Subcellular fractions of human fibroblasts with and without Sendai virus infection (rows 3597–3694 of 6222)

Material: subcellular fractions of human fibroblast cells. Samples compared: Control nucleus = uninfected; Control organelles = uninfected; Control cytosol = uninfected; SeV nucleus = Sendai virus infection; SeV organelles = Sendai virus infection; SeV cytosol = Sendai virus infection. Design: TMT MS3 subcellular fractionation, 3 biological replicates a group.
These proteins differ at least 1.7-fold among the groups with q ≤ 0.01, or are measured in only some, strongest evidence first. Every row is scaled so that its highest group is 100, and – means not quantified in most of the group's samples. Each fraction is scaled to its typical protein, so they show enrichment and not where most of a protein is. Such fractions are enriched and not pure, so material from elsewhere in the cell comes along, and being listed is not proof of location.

gene	protein	Control nucleus	Control organelles	Control cytosol	SeV nucleus	SeV organelles	SeV cytosol
CCDC97	Coiled-coil domain-containing protein 97	45	32	93	42	26	100
PYROXD1	Pyridine nucleotide-disulfide oxidoreductase domain-containing protein 1	13	19	95	14	20	100
DDB2	DNA damage-binding protein 2	91	25	32	100	19	31
MRPS6	Small ribosomal subunit protein bS6m	58	100	15	64	85	17
WWP2	NEDD4-like E3 ubiquitin-protein ligase WWP2	52	100	29	53	93	31
WWC3	Protein WWC3	20	26	91	20	32	100
SEC23B	Protein transport protein Sec23B	36	83	92	35	79	100
SLC25A10	Mitochondrial dicarboxylate carrier	62	100	19	65	83	21
PGAM5	Serine/threonine-protein phosphatase PGAM5, mitochondrial	68	100	23	75	92	27
RPS19BP1	Active regulator of SIRT1	100	22	16	92	19	15
RTRAF	RNA transcription, translation and transport factor protein	91	100	33	86	89	28
FEN1	Flap endonuclease 1	98	38	33	100	30	31
CACUL1	CDK2-associated and cullin domain-containing protein 1	41	23	92	38	24	100
RAB12	Ras-related protein Rab-12	46	100	32	50	94	35
KLHL11	Kelch-like protein 11	20	27	100	18	29	97
FLYWCH2	FLYWCH family member 2	67	20	100	60	18	84
PPP2R5A	Serine/threonine-protein phosphatase 2A 56 kDa regulatory subunit alpha isoform	24	32	100	25	31	93
RFC4	Replication factor C subunit 4	93	41	44	100	34	45
UBE3C	Ubiquitin-protein ligase E3C	28	33	91	29	37	100
NSF	Vesicle-fusing ATPase	34	92	92	34	81	100
NIPSNAP3A	Protein NipSnap homolog 3A	79	100	28	78	87	28
RPF1	Ribosome production factor 1	100	31	19	96	28	18
NCLN	BOS complex subunit NCLN	100	99	28	94	97	27
HERC6	Probable E3 ubiquitin-protein ligase HERC6	22	21	26	42	100	63
WASH2P	WAS protein family homolog 2	36	99	99	38	100	99
COIL	Coilin	90	24	33	100	21	30
AGPAT4	1-acyl-sn-glycerol-3-phosphate acyltransferase delta	76	100	27	74	97	26
ANXA3	Annexin A3	15	17	93	15	20	100
MTOR	Serine/threonine-protein kinase mTOR	34	100	83	34	99	87
ARNT	Aryl hydrocarbon receptor nuclear translocator	100	27	56	99	26	43
CCNK	Cyclin-K	100	28	26	93	22	24
SARAF	Store-operated calcium entry-associated regulatory factor	93	93	30	100	89	28
EHBP1	EH domain-binding protein 1	32	43	100	32	46	97
ACAP3	Arf-GAP with coiled-coil, ANK repeat and PH domain-containing protein 3	23	39	100	19	45	77
SDC2	Syndecan-2	80	98	23	68	100	27
THOC7	THO complex subunit 7	87	31	30	100	26	30
PLAT	Tissue-type plasminogen activator	58	94	28	72	100	31
TEX2	Testis-expressed protein 2	51	100	31	51	95	31
TOLLIP	Toll-interacting protein	32	50	100	34	52	95
DNAJC8	DnaJ homolog subfamily C member 8	93	30	53	100	33	52
DPY30	Protein dpy-30 homolog	100	25	52	87	23	49
ATP6V0A2	V-type proton ATPase 116 kDa subunit a 2	47	100	21	46	96	20
HDHD5	Haloacid dehalogenase-like hydrolase domain-containing 5	77	100	20	73	73	18
YY1	Transcriptional repressor protein YY1	100	28	26	95	25	31
BLOC1S6	Biogenesis of lysosome-related organelles complex 1 subunit 6	23	86	89	22	72	100
OCC1	Overexpressed in colon carcinoma 1 protein	56	93	20	49	100	19
EVI5L	EVI5-like protein	27	33	100	26	35	97
TMCO3	Transmembrane and coiled-coil domain-containing protein 3	44	100	18	43	93	16
DERL1	Derlin-1	88	86	19	100	98	18
RPLP0P6	Putative ribosomal protein uL10-like	42	100	37	38	99	34
MCM3AP	Germinal-center associated nuclear protein	100	30	31	96	28	30
OTULINL	Inactive ubiquitin thioesterase OTULINL	100	82	10	94	83	11
HACD3	Very-long-chain (3R)-3-hydroxyacyl-CoA dehydratase 3	82	100	31	84	98	32
LMAN1	Protein ERGIC-53	54	100	28	57	96	28
KIF20A	Kinesin-like protein KIF20A	86	38	35	100	34	32
IRS1	Insulin receptor substrate 1	28	35	100	27	37	91
TCEA3	Transcription elongation factor A protein 3	100	30	36	88	27	44
ATP1B3	Sodium/potassium-transporting ATPase subunit beta-3	65	100	17	60	94	18
VPS35	Vacuolar protein sorting-associated protein 35	33	68	100	33	78	99
ERGIC2	Endoplasmic reticulum-Golgi intermediate compartment protein 2	55	100	20	57	98	20
CCDC186	Coiled-coil domain-containing protein 186	38	100	41	36	96	40
DRG1	Developmentally-regulated GTP-binding protein 1	39	97	30	36	100	27
GAK	Cyclin-G-associated kinase	29	48	100	33	50	91
FOXP1	Forkhead box protein P1	100	28	20	81	22	25
LSM6	U6 snRNA-associated Sm-like protein LSm6	99	34	84	100	34	74
USP33	Ubiquitin carboxyl-terminal hydrolase 33	62	100	26	65	96	25
RAP1A	Ras-related protein Rap-1A	58	100	24	56	91	26
SEPTIN8	Septin-8	77	100	26	74	91	26
ARMCX2	Armadillo repeat-containing X-linked protein 2	78	100	27	73	98	28
TFAP2A	Transcription factor AP-2-alpha	100	34	24	99	31	28
SEC14L1	SEC14-like protein 1	31	71	100	27	49	86
TNFRSF12A	Tumor necrosis factor receptor superfamily member 12A	45	100	18	48	93	21
PRC1	Protein regulator of cytokinesis 1	89	53	30	100	45	29
PCIF1	mRNA (2'-O-methyladenosine-N(6)-)-methyltransferase	100	23	53	79	22	52
SPTY2D1	Protein SPT2 homolog	100	23	24	98	23	25
FRG1	Protein FRG1	100	34	31	91	35	32
SCAF8	SR-related and CTD-associated factor 8	95	24	37	100	28	33
RAB21	Ras-related protein Rab-21	62	100	34	61	99	31
UNC45A	Protein unc-45 homolog A	35	54	90	33	55	100
BBX	HMG box transcription factor BBX	88	25	32	100	23	32
ADISSP	Adipose-secreted signaling protein	15	24	81	16	23	100
ERCC2	General transcription and DNA repair factor IIH helicase subunit XPD	100	35	52	91	32	54
NOCT	Nocturnin	26	35	35	67	100	86
ARFIP2	Arfaptin-2	31	55	99	35	61	100
MRPS11	Small ribosomal subunit protein uS11m	74	100	22	65	87	20
PSTPIP2	Proline-serine-threonine phosphatase-interacting protein 2	54	100	28	50	99	30
SEC24C	Protein transport protein Sec24C	32	100	51	34	98	54
HS2ST1	Heparan sulfate 2-O-sulfotransferase 1	41	100	15	48	100	14
KRAS	GTPase KRas	49	88	24	53	100	20
CCDC93	Coiled-coil domain-containing protein 93	35	95	39	36	100	40
STX10	Syntaxin-10	30	100	29	32	92	19
RAB5C	Ras-related protein Rab-5C	51	96	35	49	100	36
CD274	Programmed cell death 1 ligand 1	55	73	24	94	100	23
ABCD1	ATP-binding cassette sub-family D member 1	80	100	25	82	94	23
LPCAT1	Lysophosphatidylcholine acyltransferase 1	69	100	31	66	92	23
KTI12	Protein KTI12 homolog	28	42	83	33	41	100
SEMA3D	Semaphorin-3D	22	56	36	38	100	50
SLC25A40	Mitochondrial glutathione transporter SLC25A40	67	100	23	61	84	21